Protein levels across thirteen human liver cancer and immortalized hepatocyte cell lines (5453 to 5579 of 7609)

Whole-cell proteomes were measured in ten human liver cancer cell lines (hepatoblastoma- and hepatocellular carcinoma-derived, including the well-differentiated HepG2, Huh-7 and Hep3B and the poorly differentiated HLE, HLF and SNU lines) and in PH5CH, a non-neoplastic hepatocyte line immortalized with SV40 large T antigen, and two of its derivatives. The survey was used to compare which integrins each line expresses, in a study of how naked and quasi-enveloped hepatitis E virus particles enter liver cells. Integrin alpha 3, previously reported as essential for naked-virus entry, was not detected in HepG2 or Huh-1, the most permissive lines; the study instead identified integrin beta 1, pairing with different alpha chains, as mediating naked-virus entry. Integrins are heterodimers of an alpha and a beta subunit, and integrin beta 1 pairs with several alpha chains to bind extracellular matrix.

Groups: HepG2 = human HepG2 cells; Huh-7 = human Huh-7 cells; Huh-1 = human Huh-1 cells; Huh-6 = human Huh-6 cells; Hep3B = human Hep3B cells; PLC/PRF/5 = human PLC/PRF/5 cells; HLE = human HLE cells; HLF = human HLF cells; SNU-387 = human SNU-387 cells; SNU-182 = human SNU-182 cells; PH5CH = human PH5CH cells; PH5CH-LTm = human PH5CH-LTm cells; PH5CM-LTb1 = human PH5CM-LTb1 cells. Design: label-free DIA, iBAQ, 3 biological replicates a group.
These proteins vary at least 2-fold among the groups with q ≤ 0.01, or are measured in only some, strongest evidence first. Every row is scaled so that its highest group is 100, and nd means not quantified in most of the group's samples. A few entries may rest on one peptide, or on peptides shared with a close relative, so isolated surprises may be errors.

| Symbol | Protein name | HepG2 | Huh-7 | Huh-1 | Huh-6 | Hep3B | PLC/PRF/5 | HLE | HLF | SNU-387 | SNU-182 | PH5CH | PH5CH-LTm | PH5CM-LTb1 |
| --- | --- | --- | --- | --- | --- | --- | --- | --- | --- | --- | --- | --- | --- | --- |
| LSM7 | U6 snRNA-associated Sm-like protein LSm7 | 39 | 36 | 30 | 32 | 81 | 39 | 57 | 26 | 87 | 32 | 55 | 100 | 93 |
| EBNA1BP2 | Probable rRNA-processing protein EBP2 | 61 | 57 | 57 | 60 | 39 | 43 | 68 | 57 | 48 | 100 | 64 | 63 | 70 |
| ARFRP1 | ADP-ribosylation factor-related protein 1 | 100 | 50 | 53 | 79 | 41 | 34 | 17 | 30 | 49 | 70 | 54 | 22 | 25 |
| FAM210A | Protein FAM210A | 29 | 24 | 100 | 11 | 24 | 36 | 17 | 23 | 32 | 44 | 32 | 33 | 33 |
| TBC1D25 | TBC1 domain family member 25 | nd | 61 | nd | 16 | 35 | nd | 90 | 93 | 61 | 26 | 100 | 81 | 99 |
| NUDT15 | Nucleotide triphosphate diphosphatase NUDT15 | 46 | 58 | 78 | 57 | 14 | 100 | 32 | 51 | 13 | 33 | 46 | 16 | 17 |
| PTDSS1 | Phosphatidylserine synthase 1 | 59 | 62 | 98 | 49 | 45 | 57 | 59 | 51 | 35 | 79 | 88 | 88 | 100 |
| CSTF2 | Cleavage stimulation factor subunit 2 | 34 | 37 | 40 | 31 | 52 | 23 | 95 | 43 | 74 | 54 | 84 | 100 | 100 |
| CD163L1 | Scavenger receptor cysteine-rich type 1 protein M160 | 13 | 24 | 32 | 19 | 16 | 9 | 26 | 21 | 14 | 19 | 29 | nd | 100 |
| ANXA7 | Annexin A7 | 64 | 54 | 100 | 89 | 46 | 86 | 95 | 86 | 91 | 48 | 79 | 76 | 74 |
| SORCS1 | VPS10 domain-containing receptor SorCS1 | 43 | 53 | nd | 100 | 64 | 95 | 17 | 29 | 25 | 83 | 20 | nd | nd |
| ILVBL | 2-hydroxyacyl-CoA lyase 2 | 68 | 32 | 46 | 27 | 22 | 100 | 34 | 35 | 35 | 34 | 37 | 22 | 23 |
| CAMLG | Guided entry of tail-anchored proteins factor CAMLG | 40 | 47 | 51 | 46 | 31 | 98 | 85 | 71 | 68 | 100 | 63 | 51 | 68 |
| FKBP3 | Peptidyl-prolyl cis-trans isomerase FKBP3 | 85 | 46 | 100 | 45 | 84 | 85 | 57 | 60 | 47 | 89 | 61 | 48 | 57 |
| ATP2C1 | Calcium-transporting ATPase type 2C member 1 | 43 | 71 | 60 | 51 | 70 | 52 | 36 | 34 | 100 | 68 | 44 | 34 | 34 |
| POLR1F | DNA-directed RNA polymerase I subunit RPA43 | 44 | 33 | 50 | 67 | 70 | 28 | 67 | 56 | 50 | 55 | 100 | 78 | 87 |
| LGALSL | Galectin-related protein | 61 | 100 | 68 | 89 | 63 | 68 | 41 | 26 | 43 | 55 | 22 | 49 | 39 |
| MZT2A | Mitotic-spindle organizing protein 2A | 84 | 97 | 70 | 100 | 24 | 31 | 12 | 17 | nd | 14 | 70 | nd | nd |
| ZBTB17 | Zinc finger and BTB domain-containing protein 17 | 21 | 100 | nd | 45 | 46 | 17 | 32 | 41 | nd | 26 | 30 | 57 | 78 |
| KRIT1 | Krev interaction trapped protein 1 | 33 | 45 | 34 | 27 | 39 | 41 | 44 | 49 | 100 | 53 | 54 | 67 | 50 |
| GATB | Glutamyl-tRNA(Gln) amidotransferase subunit B, mitochondrial | 95 | 75 | 63 | 67 | 92 | 100 | 89 | 90 | 37 | 48 | 60 | 68 | 80 |
| TCEA1 | Transcription elongation factor A protein 1 | 68 | 54 | 54 | 55 | 52 | 31 | 69 | 47 | 39 | 44 | 73 | 95 | 100 |
| CREBBP | CREB-binding protein | 56 | 64 | 65 | 77 | 74 | 35 | 58 | 60 | 60 | 45 | 90 | 100 | 87 |
| TUBA1C | Tubulin alpha-1C chain | 53 | 50 | 75 | 75 | 49 | 55 | 79 | 68 | 32 | 100 | 54 | 17 | 18 |
| DDX20 | Probable ATP-dependent RNA helicase DDX20 | 69 | 76 | 99 | 88 | 54 | 38 | 100 | 93 | 53 | 66 | 60 | 68 | 68 |
| PDAP1 | 28 kDa heat- and acid-stable phosphoprotein | 34 | 46 | 43 | 49 | 47 | 40 | 47 | 43 | 100 | 55 | 77 | 63 | 48 |
| JAGN1 | Protein jagunal homolog 1 | 50 | 37 | 45 | 34 | 94 | 57 | 29 | 29 | 100 | 53 | 48 | 31 | 30 |
| HSBP1 | Heat shock factor-binding protein 1 | 20 | 48 | 14 | 19 | 30 | nd | 66 | 40 | 85 | 16 | 64 | 70 | 100 |
| NDUFA6 | NADH dehydrogenase [ubiquinone] 1 alpha subcomplex subunit 6 | 100 | 35 | 53 | 47 | 41 | 44 | 26 | 30 | 63 | 34 | 45 | 41 | 42 |
| VWA5B2 | von Willebrand factor A domain-containing protein 5B2 | 29 | 53 | 37 | 22 | 28 | 52 | 37 | 32 | 30 | 20 | 26 | 39 | 100 |
| HIGD2A | HIG1 domain family member 2A, mitochondrial | 100 | 57 | 87 | 66 | 67 | 89 | 77 | 57 | 27 | 61 | 48 | 23 | 13 |
| ENSA | Alpha-endosulfine | 41 | 40 | 63 | 55 | 100 | 48 | 55 | 78 | 18 | 53 | 78 | 19 | 19 |
| MRPL47 | Large ribosomal subunit protein uL29m | 100 | 55 | 96 | 76 | 53 | 54 | 52 | 62 | 39 | 55 | 56 | 51 | 54 |
| RTN4IP1 | NAD(P)H oxidoreductase RTN4IP1, mitochondrial | 71 | 73 | 86 | 55 | 100 | 78 | 70 | 66 | 59 | 40 | 54 | 32 | 16 |
| PPP6R1 | Serine/threonine-protein phosphatase 6 regulatory subunit 1 | 10 | 10 | 13 | 13 | 9 | 16 | 14 | 15 | 8 | 15 | 10 | 100 | 8 |
| RPA1 | Replication protein A 70 kDa DNA-binding subunit | 44 | 69 | 67 | 44 | 49 | 52 | 75 | 90 | 55 | 43 | 75 | 77 | 100 |
| MRPL45 | Large ribosomal subunit protein mL45 | 100 | 43 | 78 | 62 | 53 | 56 | 45 | 43 | 48 | 47 | 42 | 47 | 53 |
| GJB1 | Gap junction beta-1 protein | 60 | 37 | 100 | 22 | 29 | 92 | nd | nd | nd | nd | nd | nd | nd |
| PCDH1 | Protocadherin-1 | nd | nd | 13 | nd | nd | nd | nd | nd | 100 | 47 | nd | nd | nd |
| NPLOC4 | Nuclear protein localization protein 4 homolog | 61 | 34 | 68 | 51 | 80 | 88 | 100 | 74 | 59 | 70 | 53 | 45 | 52 |
| NOL9 | Polynucleotide 5'-hydroxyl-kinase NOL9 | 71 | 54 | 82 | 100 | 70 | 60 | 76 | 71 | 33 | 58 | 59 | 46 | 48 |
| GXYLT2 | Glucoside xylosyltransferase 2 | nd | nd | nd | 23 | nd | nd | nd | nd | 100 | 54 | 11 | nd | nd |
| MTOR | Serine/threonine-protein kinase mTOR | 100 | 74 | 93 | 69 | 80 | 76 | 69 | 66 | 59 | 83 | 56 | 36 | 38 |
| ANGPTL2 | Angiopoietin-related protein 2 | nd | nd | nd | nd | nd | 7 | nd | nd | 100 | nd | nd | nd | nd |
| SAFB2 | Scaffold attachment factor B2 | 77 | 98 | 100 | 79 | 92 | 72 | 78 | 75 | 48 | 42 | 53 | 71 | 67 |
| NUP155 | Nuclear pore complex protein Nup155 | 69 | 63 | 53 | 60 | 77 | 53 | 40 | 51 | 61 | 85 | 86 | 91 | 100 |
| FBP1 | Fructose-1,6-bisphosphatase 1 | nd | 16 | 100 | nd | 72 | nd | nd | nd | 39 | nd | nd | nd | nd |
| XPO6 | Exportin-6 | 100 | 22 | 43 | 22 | 54 | 10 | 57 | 55 | 18 | 25 | 74 | 62 | 65 |
| NDUFV2 | NADH dehydrogenase [ubiquinone] flavoprotein 2, mitochondrial | 82 | 78 | 43 | 33 | 31 | 43 | 51 | 35 | 100 | 46 | 47 | 56 | 59 |
| PKIB | cAMP-dependent protein kinase inhibitor beta | nd | 14 | 77 | nd | 100 | 10 | nd | nd | nd | nd | nd | nd | nd |
| MRPS18B | Small ribosomal subunit protein mS40 | 100 | 55 | 76 | 71 | 30 | 50 | 43 | 47 | 30 | 57 | 69 | 57 | 52 |
| NUDT18 | 8-oxo-dGDP phosphatase NUDT18 | 23 | 39 | nd | 100 | 29 | 99 | 39 | 34 | 85 | 25 | 21 | 44 | 17 |
| FAM117B | Protein FAM117B | 50 | 36 | 22 | 50 | 49 | 94 | 38 | 36 | 32 | 100 | 59 | 48 | 56 |
| DPP8 | Dipeptidyl peptidase 8 | 40 | 80 | 86 | 21 | 100 | 100 | 28 | 26 | 67 | 100 | 79 | 33 | 34 |
| MED28 | Mediator of RNA polymerase II transcription subunit 28 | 42 | 54 | 25 | 38 | 75 | 17 | 39 | 33 | 13 | 40 | 100 | nd | nd |
| NME6 | Nucleoside diphosphate kinase 6 | 75 | 50 | 100 | 79 | 61 | 64 | 39 | 54 | 36 | 57 | 49 | 38 | 30 |
| WDR74 | WD repeat-containing protein 74 | 92 | 56 | 69 | 73 | 53 | 47 | 100 | 66 | 32 | 35 | 74 | 73 | 89 |
| PLCL2 | Inactive phospholipase C-like protein 2 | nd | nd | 19 | nd | nd | nd | nd | 51 | 100 | nd | 5 | nd | nd |
| ZBTB7B | Zinc finger and BTB domain-containing protein 7B | nd | nd | 77 | 100 | 52 | 9 | nd | nd | nd | nd | nd | nd | nd |
| ARL14EP | ARL14 effector protein | 23 | 66 | 54 | 52 | 97 | 32 | 83 | 82 | 76 | 80 | 98 | 100 | 90 |
| ESS2 | Splicing factor ESS-2 homolog | 41 | 97 | 35 | 72 | 99 | 39 | 70 | 84 | 58 | 41 | 100 | 93 | 100 |
| EEF1A1 | Elongation factor 1-alpha 1 | 60 | 68 | 82 | 67 | 66 | 100 | 87 | 83 | 82 | 49 | 47 | 57 | 53 |
| CBLB | E3 ubiquitin-protein ligase CBL-B | 66 | 71 | 41 | 78 | 85 | 100 | 53 | 65 | 81 | 99 | 42 | 42 | 18 |
| UBE2Q1 | Ubiquitin-conjugating enzyme E2 Q1 | 29 | 65 | 71 | 69 | 87 | 100 | 59 | 74 | 39 | 88 | 56 | 60 | 53 |
| RAB33B | Ras-related protein Rab-33B | 28 | 100 | 14 | 26 | 27 | 59 | 55 | 84 | 60 | 25 | 30 | 28 | 44 |
| FAR1 | Fatty acyl-CoA reductase 1 | 25 | 16 | 25 | 49 | 15 | 100 | 25 | 81 | 16 | 27 | 53 | 52 | 51 |
| KLHDC2 | Kelch domain-containing protein 2 | 100 | 67 | 99 | 72 | 22 | 63 | 28 | 55 | 6 | 34 | 18 | 15 | nd |
| HOXB6 | Homeobox protein Hox-B6 | nd | nd | nd | 100 | nd | nd | nd | nd | 12 | nd | nd | nd | nd |
| PARG | Poly(ADP-ribose) glycohydrolase | 50 | 32 | 55 | 64 | 44 | 29 | 48 | 46 | 29 | 48 | 100 | 58 | 61 |
| PATZ1 | POZ-, AT hook-, and zinc finger-containing protein 1 | 68 | 69 | 57 | 47 | 100 | 21 | 56 | 73 | 19 | 48 | 60 | 40 | 50 |
| VHL | von Hippel-Lindau disease tumor suppressor | 26 | 50 | 36 | 37 | 47 | 35 | 51 | 42 | 100 | 43 | 60 | 59 | 43 |
| PMVK | Phosphomevalonate kinase | 34 | 48 | 62 | 49 | 34 | 64 | 100 | 87 | 41 | 37 | 52 | 49 | 40 |
| C8orf82 | UPF0598 protein C8orf82 | 86 | 43 | 100 | 30 | 36 | 49 | 22 | 21 | 37 | 29 | 49 | 34 | 31 |
| HLA-H | Putative HLA class I histocompatibility antigen, alpha chain H | 46 | 4 | 14 | nd | 8 | 23 | 56 | 94 | 100 | 14 | 12 | 9 | nd |
| SELENOS | Selenoprotein S | 71 | 58 | 41 | 52 | 25 | 97 | 61 | 34 | 100 | 28 | 60 | 44 | 36 |
| PAF1 | RNA polymerase II-associated factor 1 homolog | 61 | 64 | 69 | 63 | 79 | 65 | 69 | 67 | 43 | 58 | 89 | 100 | 93 |
| TNFRSF12A | Tumor necrosis factor receptor superfamily member 12A | nd | 17 | nd | 20 | nd | nd | 86 | 66 | 100 | 87 | 87 | 73 | 73 |
| BANF1 | Barrier-to-autointegration factor | 21 | 27 | 34 | 18 | 52 | 18 | 86 | 37 | 67 | 24 | 100 | 86 | 73 |
| NAF1 | H/ACA ribonucleoprotein complex non-core subunit NAF1 | 56 | 37 | 70 | 60 | 25 | 38 | 70 | 100 | 19 | 17 | 51 | 70 | 50 |
| PDZD8 | PDZ domain-containing protein 8 | 38 | 38 | 44 | 49 | 100 | 64 | 82 | 80 | 82 | 50 | 40 | 28 | 47 |
| ATP5ME | ATP synthase F(0) complex subunit e, mitochondrial | 100 | 86 | 72 | 60 | 58 | 62 | 66 | 52 | 52 | 56 | 40 | 48 | 25 |
| MYPN | Myopalladin | 21 | 18 | 12 | nd | 19 | 4 | 11 | 16 | nd | 9 | 18 | 100 | 39 |
| STIP1 | Stress-induced-phosphoprotein 1 | 47 | 46 | 46 | 56 | 78 | 43 | 75 | 51 | 37 | 35 | 82 | 96 | 100 |
| FAM76A | Protein FAM76A | 51 | 31 | 12 | 55 | 17 | 23 | 100 | 82 | 30 | 17 | 19 | 28 | 28 |
| MED27 | Mediator of RNA polymerase II transcription subunit 27 | 78 | 77 | 65 | 100 | 52 | 46 | 83 | 78 | 22 | 77 | 67 | 78 | 68 |
| PPTC7 | Protein phosphatase PTC7 homolog | 100 | 24 | 27 | 43 | 21 | 26 | 43 | 36 | 49 | 42 | 63 | 58 | 60 |
| RPRD1B | Regulation of nuclear pre-mRNA domain-containing protein 1B | 100 | 64 | 78 | 72 | 70 | 45 | 50 | 52 | 59 | 74 | 46 | 56 | 63 |
| DIP2B | Disco-interacting protein 2 homolog B | 89 | 87 | 95 | 36 | 100 | 94 | 65 | 40 | 50 | 59 | 31 | 45 | 45 |
| PPP1R16A | Protein phosphatase 1 regulatory subunit 16A | 15 | nd | 14 | 15 | 13 | 15 | 31 | 33 | nd | 100 | 47 | 47 | 52 |
| CTSF | Cathepsin F | nd | 79 | nd | 15 | nd | 59 | nd | nd | 100 | 65 | nd | nd | 15 |
| POLDIP2 | Polymerase delta-interacting protein 2 | 89 | 84 | 100 | 94 | 84 | 99 | 55 | 60 | 39 | 63 | 62 | 56 | 56 |
| NDUFB2 | NADH dehydrogenase [ubiquinone] 1 beta subcomplex subunit 2, mitochondrial | 25 | 23 | 18 | 12 | nd | 10 | 100 | 13 | 92 | 30 | 32 | 74 | 77 |
| SNAP23 | Synaptosomal-associated protein 23 | 48 | 61 | 46 | 34 | 90 | 42 | 46 | 30 | 77 | 62 | 100 | 99 | 97 |
| MED1 | Mediator of RNA polymerase II transcription subunit 1 | 68 | 58 | 70 | 52 | 68 | 50 | 70 | 65 | 41 | 50 | 99 | 100 | 92 |
| ALKBH7 | Alpha-ketoglutarate-dependent dioxygenase alkB homolog 7, mitochondrial | 100 | 45 | 36 | 32 | 60 | 33 | 34 | 66 | 76 | 17 | 34 | 33 | 34 |
| RAB5B | Ras-related protein Rab-5B | 41 | 70 | 60 | 40 | 34 | 72 | 73 | 57 | 100 | 67 | 58 | 59 | 60 |
| SIK2 | Serine/threonine-protein kinase SIK2 | 48 | 27 | 20 | 26 | 51 | 100 | 49 | 51 | 11 | 40 | 33 | 8 | 10 |
| BORCS7 | BLOC-1-related complex subunit 7 | 18 | 51 | 7 | 5 | 28 | 44 | 50 | 8 | 33 | 31 | 60 | 80 | 100 |
| SLC25A4 | ADP/ATP translocase 1 | 92 | 54 | 46 | 72 | 34 | 100 | 38 | 61 | 41 | 51 | 45 | 28 | 34 |
| CRELD2 | Protein disulfide isomerase CRELD2 | 55 | 81 | 21 | 67 | 68 | 84 | 56 | 32 | 100 | 41 | 51 | 30 | 26 |
| TBCK | TBC domain-containing protein kinase-like protein | 85 | 8 | 21 | 37 | 51 | 56 | 13 | 10 | 25 | 100 | 24 | 11 | 13 |
| PTGES3 | Prostaglandin E synthase 3 | 39 | 34 | 100 | 57 | 47 | 67 | 70 | 50 | 24 | 35 | 34 | 40 | 38 |
| S100PBP | S100P-binding protein | nd | 19 | 9 | 100 | 50 | nd | 42 | 41 | nd | 43 | 31 | nd | nd |
| JPT2 | Jupiter microtubule associated homolog 2 | 48 | 46 | 53 | 51 | 60 | 44 | 96 | 100 | 49 | 41 | 100 | 33 | 30 |
| SNX16 | Sorting nexin-16 | nd | 27 | nd | 10 | 47 | 32 | 100 | 92 | 38 | nd | 95 | 80 | 86 |
| SGF29 | SAGA-associated factor 29 | 62 | 81 | 66 | 70 | 100 | 37 | 66 | 59 | 91 | 39 | 66 | 65 | 72 |
| MRPS33 | Small ribosomal subunit protein mS33 | 100 | 43 | 59 | 64 | 29 | 63 | 50 | 45 | 73 | 76 | 66 | 70 | 62 |
| FYCO1 | FYVE and coiled-coil domain-containing protein 1 | 29 | 30 | 95 | 27 | 27 | 59 | 100 | 78 | 30 | 61 | 55 | 87 | 69 |
| BRIP1 | Fanconi anemia group J protein | 59 | 100 | 58 | 38 | 59 | 78 | 95 | 92 | 17 | 31 | 94 | 66 | 52 |
| RPA2 | Replication protein A 32 kDa subunit | 44 | 66 | 64 | 41 | 48 | 63 | 100 | 93 | 59 | 72 | 64 | 74 | 79 |
| EIF1B | Eukaryotic translation initiation factor 1b | 100 | 96 | 93 | 87 | 45 | 73 | 35 | 27 | 5 | 33 | 16 | 42 | 50 |
| SELENOM | Selenoprotein M | nd | 99 | nd | 16 | 48 | 49 | 9 | 8 | 100 | 95 | 35 | nd | nd |
| SAMM50 | Sorting and assembly machinery component 50 homolog | 86 | 44 | 75 | 75 | 70 | 100 | 49 | 48 | 64 | 71 | 51 | 46 | 41 |
| DNAJC12 | DnaJ homolog subfamily C member 12 | 100 | nd | nd | nd | 29 | 58 | nd | nd | nd | 34 | nd | 33 | 26 |
| OLFML3 | Olfactomedin-like protein 3 | 28 | 87 | nd | 63 | 100 | nd | nd | nd | 77 | 35 | nd | 79 | 50 |
| VPS51 | Vacuolar protein sorting-associated protein 51 homolog | 54 | 52 | 89 | 40 | 79 | 100 | 51 | 51 | 39 | 55 | 48 | 39 | 37 |
| POLR3G | DNA-directed RNA polymerase III subunit RPC7 | 27 | 42 | 43 | 32 | nd | 33 | 100 | 77 | nd | nd | 54 | 36 | 47 |
| EXOSC6 | Exosome complex component MTR3 | 71 | 75 | 84 | 48 | 74 | 32 | 82 | 54 | 36 | 59 | 74 | 100 | 95 |
| TRMT5 | tRNA (guanine(37)-N(1))-methyltransferase | 63 | 55 | 92 | 57 | 58 | 36 | 66 | 56 | 44 | 53 | 80 | 94 | 100 |
| MON2 | Protein MON2 homolog | 56 | 79 | 86 | 47 | 51 | 80 | 66 | 60 | 100 | 65 | 44 | 58 | 49 |
| SMIM12 | Small integral membrane protein 12 | 80 | 76 | 100 | 83 | 92 | 84 | 81 | 86 | 31 | 54 | 65 | 6 | 22 |
| ENO3 | Beta-enolase | 52 | 12 | 20 | 56 | 100 | 22 | 49 | 36 | 34 | 17 | 12 | 17 | 8 |
| DCUN1D1 | DCN1-like protein 1 | 45 | 70 | 73 | 47 | 79 | 100 | 42 | 36 | 46 | 53 | 55 | 54 | 61 |
| GOLPH3 | Golgi phosphoprotein 3 | 81 | 62 | 55 | 70 | 100 | 82 | 54 | 45 | 98 | 81 | 78 | 88 | 91 |
| PPM1M | Protein phosphatase 1M | 68 | 19 | 27 | 32 | 32 | 50 | 73 | 85 | 24 | 100 | 51 | nd | nd |
| AFTPH | Aftiphilin | 36 | 54 | 48 | 33 | 76 | 43 | 63 | 52 | 43 | 18 | 64 | 55 | 100 |
| ERC2 | ERC protein 2 | 21 | nd | 18 | 31 | nd | 39 | 100 | 78 | 46 | nd | nd | nd | nd |